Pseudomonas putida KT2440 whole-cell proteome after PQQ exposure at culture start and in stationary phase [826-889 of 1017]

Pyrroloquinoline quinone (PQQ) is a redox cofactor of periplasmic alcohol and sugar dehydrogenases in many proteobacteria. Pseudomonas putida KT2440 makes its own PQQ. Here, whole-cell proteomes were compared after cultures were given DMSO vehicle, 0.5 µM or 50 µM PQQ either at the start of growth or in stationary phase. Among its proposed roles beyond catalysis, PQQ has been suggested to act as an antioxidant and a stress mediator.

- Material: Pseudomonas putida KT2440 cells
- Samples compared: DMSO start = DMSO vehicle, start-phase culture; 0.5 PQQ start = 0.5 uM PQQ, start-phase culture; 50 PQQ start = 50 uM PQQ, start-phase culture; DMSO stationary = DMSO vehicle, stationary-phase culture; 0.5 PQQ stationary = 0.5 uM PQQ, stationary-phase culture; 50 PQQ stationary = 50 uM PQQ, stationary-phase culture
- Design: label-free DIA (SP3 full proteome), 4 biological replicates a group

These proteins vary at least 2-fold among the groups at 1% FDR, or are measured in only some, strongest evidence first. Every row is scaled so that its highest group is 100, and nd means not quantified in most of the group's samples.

Lipoprotein (PP_1153): DMSO start = 25, 0.5 PQQ start = 42, 50 PQQ start = 100, DMSO stationary = nd, 0.5 PQQ stationary = nd, 50 PQQ stationary = nd; YfiR family protein (PP_4671): DMSO start = 63, 0.5 PQQ start = 55, 50 PQQ start = 48, DMSO stationary = 98, 0.5 PQQ stationary = 100, 50 PQQ stationary = 86; Damage-inducible protein DinB (PP_2200): DMSO start = 63, 0.5 PQQ start = 46, 50 PQQ start = 60, DMSO stationary = 100, 0.5 PQQ stationary = 100, 50 PQQ stationary = 87; Integration host factor subunit beta (ihfB): DMSO start = 74, 0.5 PQQ start = 71, 50 PQQ start = 42, DMSO stationary = 90, 0.5 PQQ stationary = 95, 50 PQQ stationary = 100; Long-chain-fatty-acid--CoA ligase (PP_2709): DMSO start = 100, 0.5 PQQ start = 51, 50 PQQ start = 49, DMSO stationary = 57, 0.5 PQQ stationary = 65, 50 PQQ stationary = 81; Uncharacterized protein (PP_5399): DMSO start = 100, 0.5 PQQ start = 44, 50 PQQ start = 53, DMSO stationary = 94, 0.5 PQQ stationary = 83, 50 PQQ stationary = 86; DUF2934 domain-containing protein (PP_4054): DMSO start = 56, 0.5 PQQ start = 65, 50 PQQ start = 47, DMSO stationary = 78, 0.5 PQQ stationary = 83, 50 PQQ stationary = 100; Ribosome maturation factor RimP (rimP): DMSO start = 88, 0.5 PQQ start = 100, 50 PQQ start = 31, DMSO stationary = 55, 0.5 PQQ stationary = 59, 50 PQQ stationary = 54; DUF4198 domain-containing protein (PP_3326): DMSO start = 95, 0.5 PQQ start = 89, 50 PQQ start = 100, DMSO stationary = 50, 0.5 PQQ stationary = 50, 50 PQQ stationary = 55; Beta-ketoadipyl CoA thiolase (PP_1374): DMSO start = 100, 0.5 PQQ start = 67, 50 PQQ start = 41, DMSO stationary = 81, 0.5 PQQ stationary = 71, 50 PQQ stationary = 75; UPF0246 protein PP_1289 (PP_1289): DMSO start = 60, 0.5 PQQ start = 73, 50 PQQ start = 100, DMSO stationary = 55, 0.5 PQQ stationary = 51, 50 PQQ stationary = 48; Metal-binding chaperone (PP_5393): DMSO start = 100, 0.5 PQQ start = 74, 50 PQQ start = 44, DMSO stationary = 69, 0.5 PQQ stationary = 74, 50 PQQ stationary = 75; ArsR family transcriptional regulator (PP_5592): DMSO start = 64, 0.5 PQQ start = 100, 50 PQQ start = 27, DMSO stationary = 39, 0.5 PQQ stationary = 58, 50 PQQ stationary = 53; DUF3429 domain-containing protein (PP_5535): DMSO start = nd, 0.5 PQQ start = 40, 50 PQQ start = 21, DMSO stationary = 36, 0.5 PQQ stationary = 46, 50 PQQ stationary = 100; GCN5-related N-acetyltransferase (PP_4763): DMSO start = 51, 0.5 PQQ start = 47, 50 PQQ start = 50, DMSO stationary = 91, 0.5 PQQ stationary = 100, 50 PQQ stationary = 87; Transposase (PP_3964): DMSO start = 62, 0.5 PQQ start = 59, 50 PQQ start = 100, DMSO stationary = 42, 0.5 PQQ stationary = 31, 50 PQQ stationary = 39; Formaldehyde dehydrogenase (fdhA): DMSO start = 60, 0.5 PQQ start = 48, 50 PQQ start = 49, DMSO stationary = 100, 0.5 PQQ stationary = 91, 50 PQQ stationary = 84; Enzyme (yciI): DMSO start = 68, 0.5 PQQ start = 53, 50 PQQ start = 36, DMSO stationary = 100, 0.5 PQQ stationary = 86, 50 PQQ stationary = 85; Electron transfer flavoprotein, alpha subunit (PP_0312): DMSO start = 79, 0.5 PQQ start = 47, 50 PQQ start = 47, DMSO stationary = 95, 0.5 PQQ stationary = 95, 50 PQQ stationary = 100; Renalase (PP_0742): DMSO start = 74, 0.5 PQQ start = 62, 50 PQQ start = 50, DMSO stationary = 100, 0.5 PQQ stationary = 90, 50 PQQ stationary = 90; (R)-3-hydroxydecanoyl-ACP:CoA transacylase (phaG): DMSO start = 48, 0.5 PQQ start = 93, 50 PQQ start = 100, DMSO stationary = nd, 0.5 PQQ stationary = nd, 50 PQQ stationary = nd; Glucose-1-phosphate thymidylyltransferase (rfbA): DMSO start = 100, 0.5 PQQ start = 86, 50 PQQ start = 48, DMSO stationary = 60, 0.5 PQQ stationary = 57, 50 PQQ stationary = 58; Sulfurtransferase complex subunit TusB (PP_3995): DMSO start = 89, 0.5 PQQ start = 76, 50 PQQ start = 48, DMSO stationary = 96, 0.5 PQQ stationary = 100, 50 PQQ stationary = 95; Uncharacterized protein (PP_0064): DMSO start = 96, 0.5 PQQ start = 96, 50 PQQ start = 44, DMSO stationary = 100, 0.5 PQQ stationary = 98, 50 PQQ stationary = 96; Ureidoglycolate lyase (allA): DMSO start = 100, 0.5 PQQ start = 84, 50 PQQ start = 47, DMSO stationary = 92, 0.5 PQQ stationary = 100, 50 PQQ stationary = 94; Antitoxin Xre (xre): DMSO start = 62, 0.5 PQQ start = 47, 50 PQQ start = 70, DMSO stationary = 100, 0.5 PQQ stationary = 96, 50 PQQ stationary = 100; Acyl-CoA dehydrogenase/oxidase family protein (sfnA): DMSO start = 82, 0.5 PQQ start = 53, 50 PQQ start = 48, DMSO stationary = 100, 0.5 PQQ stationary = 95, 50 PQQ stationary = 94; Outer membrane efflux protein (PP_0715): DMSO start = 49, 0.5 PQQ start = 44, 50 PQQ start = 61, DMSO stationary = 100, 0.5 PQQ stationary = 90, 50 PQQ stationary = 90.
Type VI secretion system-associated protein TagO (PP_2625): DMSO start = 75, 0.5 PQQ start = 39, 50 PQQ start = 48, DMSO stationary = 100, 0.5 PQQ stationary = 94, 50 PQQ stationary = 81; Transcriptional regulator, ArsR family (PP_2484): DMSO start = 87, 0.5 PQQ start = 77, 50 PQQ start = 43, DMSO stationary = 87, 0.5 PQQ stationary = 100, 50 PQQ stationary = 99; Precorrin-2 C(20)-methyltransferase (cobI): DMSO start = 90, 0.5 PQQ start = 93, 50 PQQ start = 100, DMSO stationary = 57, 0.5 PQQ stationary = 50, 50 PQQ stationary = 57; Oxidoreductase, short chain dehydrogenase/reductase family (PP_1953): DMSO start = 80, 0.5 PQQ start = 94, 50 PQQ start = 100, DMSO stationary = 56, 0.5 PQQ stationary = 48, 50 PQQ stationary = 57; Zinc import ATP-binding protein ZnuC (znuC): DMSO start = 72, 0.5 PQQ start = 100, 50 PQQ start = 65, DMSO stationary = 49, 0.5 PQQ stationary = 53, 50 PQQ stationary = 51; Urea ABC transporter, permease protein (urtC): DMSO start = 75, 0.5 PQQ start = 60, 50 PQQ start = 22, DMSO stationary = 64, 0.5 PQQ stationary = 100, 50 PQQ stationary = 91; Acyl-CoA thioesterase I/protease I/lysophospholipase L1 (tesA): DMSO start = 75, 0.5 PQQ start = 55, 50 PQQ start = 48, DMSO stationary = 100, 0.5 PQQ stationary = 98, 50 PQQ stationary = 92; Uncharacterized protein (PP_2223): DMSO start = 81, 0.5 PQQ start = 100, 50 PQQ start = 29, DMSO stationary = 31, 0.5 PQQ stationary = 43, 50 PQQ stationary = 45; Phage integrase (PP_1532): DMSO start = 100, 0.5 PQQ start = 96, 50 PQQ start = 98, DMSO stationary = nd, 0.5 PQQ stationary = 30, 50 PQQ stationary = nd; Sensory box protein (PP_2557): DMSO start = 54, 0.5 PQQ start = 57, 50 PQQ start = 100, DMSO stationary = 50, 0.5 PQQ stationary = 49, 50 PQQ stationary = 43; FixH family protein (PP_4260): DMSO start = 49, 0.5 PQQ start = 65, 50 PQQ start = 100, DMSO stationary = 61, 0.5 PQQ stationary = 59, 50 PQQ stationary = 55; DNA-binding response regulator, LuxR family (PP_3412): DMSO start = 50, 0.5 PQQ start = 59, 50 PQQ start = 85, DMSO stationary = 100, 0.5 PQQ stationary = 91, 50 PQQ stationary = 91; DUF469 domain-containing protein (PP_2099): DMSO start = 74, 0.5 PQQ start = 56, 50 PQQ start = 49, DMSO stationary = 100, 0.5 PQQ stationary = 91, 50 PQQ stationary = 93; RNA polymerase sigma-70 factor, ECF subfamily (PP_4553): DMSO start = 55, 0.5 PQQ start = 50, 50 PQQ start = 51, DMSO stationary = 89, 0.5 PQQ stationary = 88, 50 PQQ stationary = 100; Major facilitator family transporter (PP_2553): DMSO start = 100, 0.5 PQQ start = 87, 50 PQQ start = 51, DMSO stationary = 34, 0.5 PQQ stationary = 41, 50 PQQ stationary = 41; Na(+)/H(+) antiporter NhaB (nhaB): DMSO start = 69, 0.5 PQQ start = 100, 50 PQQ start = 75, DMSO stationary = 49, 0.5 PQQ stationary = 51, 50 PQQ stationary = 61; Flagellar basal-body rod protein FlgF (flgF): DMSO start = 53, 0.5 PQQ start = 43, 50 PQQ start = 42, DMSO stationary = 57, 0.5 PQQ stationary = 97, 50 PQQ stationary = 100; Protein translocase subunit SecY (secY): DMSO start = 66, 0.5 PQQ start = 100, 50 PQQ start = 64, DMSO stationary = 46, 0.5 PQQ stationary = 47, 50 PQQ stationary = 51; Oxidoreductase, short-chain dehydrogenase/reductase family (PP_2507): DMSO start = 83, 0.5 PQQ start = 67, 50 PQQ start = 50, DMSO stationary = 100, 0.5 PQQ stationary = 97, 50 PQQ stationary = 90; Hydrolase of the alpha/beta superfamily (PP_2236): DMSO start = 50, 0.5 PQQ start = 100, 50 PQQ start = 73, DMSO stationary = nd, 0.5 PQQ stationary = 42, 50 PQQ stationary = 46; Lipoprotein (PP_2306): DMSO start = 53, 0.5 PQQ start = 44, 50 PQQ start = 28, DMSO stationary = 100, 0.5 PQQ stationary = 67, 50 PQQ stationary = 59; Response regulator for chemotactic signal transduction (cheY): DMSO start = 74, 0.5 PQQ start = 61, 50 PQQ start = 47, DMSO stationary = 85, 0.5 PQQ stationary = 100, 50 PQQ stationary = 91; Probable chorismate pyruvate-lyase (ubiC): DMSO start = 98, 0.5 PQQ start = 100, 50 PQQ start = 81, DMSO stationary = 46, 0.5 PQQ stationary = 43, 50 PQQ stationary = 41; SMI1/KNR4 family protein (PP_5652): DMSO start = 100, 0.5 PQQ start = 80, 50 PQQ start = 45, DMSO stationary = 76, 0.5 PQQ stationary = 74, 50 PQQ stationary = 76; Type 1 L-asparaginase (ansA): DMSO start = 100, 0.5 PQQ start = 92, 50 PQQ start = 35, DMSO stationary = 66, 0.5 PQQ stationary = 78, 50 PQQ stationary = 86; Secretion protein (PP_3478): DMSO start = 44, 0.5 PQQ start = nd, 50 PQQ start = nd, DMSO stationary = 85, 0.5 PQQ stationary = 100, 50 PQQ stationary = 99; Transferase (PP_3134): DMSO start = 50, 0.5 PQQ start = 59, 50 PQQ start = 43, DMSO stationary = 100, 0.5 PQQ stationary = 74, 50 PQQ stationary = 78; Amidotransferase (yafJ): DMSO start = 77, 0.5 PQQ start = 59, 50 PQQ start = 49, DMSO stationary = 100, 0.5 PQQ stationary = 97, 50 PQQ stationary = 91.
Xanthine/uracil permease family protein (PP_4643): DMSO start = 100, 0.5 PQQ start = 62, 50 PQQ start = 36, DMSO stationary = 53, 0.5 PQQ stationary = 64, 50 PQQ stationary = 64; Uncharacterized protein (PP_4412): DMSO start = 60, 0.5 PQQ start = 53, 50 PQQ start = 100, DMSO stationary = 47, 0.5 PQQ stationary = 49, 50 PQQ stationary = 49; Cupin fold metalloprotein WbuC cupin domain-containing protein (PP_0748): DMSO start = 94, 0.5 PQQ start = 50, 50 PQQ start = 90, DMSO stationary = 100, 0.5 PQQ stationary = 96, 50 PQQ stationary = 96; Uncharacterized protein (PP_5591): DMSO start = 100, 0.5 PQQ start = 58, 50 PQQ start = 62, DMSO stationary = 55, 0.5 PQQ stationary = 48, 50 PQQ stationary = 53; HPt domain-containing protein (PP_4362): DMSO start = 38, 0.5 PQQ start = 69, 50 PQQ start = 100, DMSO stationary = 74, 0.5 PQQ stationary = 78, 50 PQQ stationary = 63; Glutamine synthetase (PP_4547): DMSO start = 70, 0.5 PQQ start = 78, 50 PQQ start = 100, DMSO stationary = 55, 0.5 PQQ stationary = 48, 50 PQQ stationary = 53; Urease accessory protein UreF (ureF): DMSO start = 70, 0.5 PQQ start = 66, 50 PQQ start = 48, DMSO stationary = 91, 0.5 PQQ stationary = 100, 50 PQQ stationary = 92; PIN domain-containing protein (PP_4152): DMSO start = 56, 0.5 PQQ start = 58, 50 PQQ start = 100, DMSO stationary = 47, 0.5 PQQ stationary = 38, 50 PQQ stationary = 49.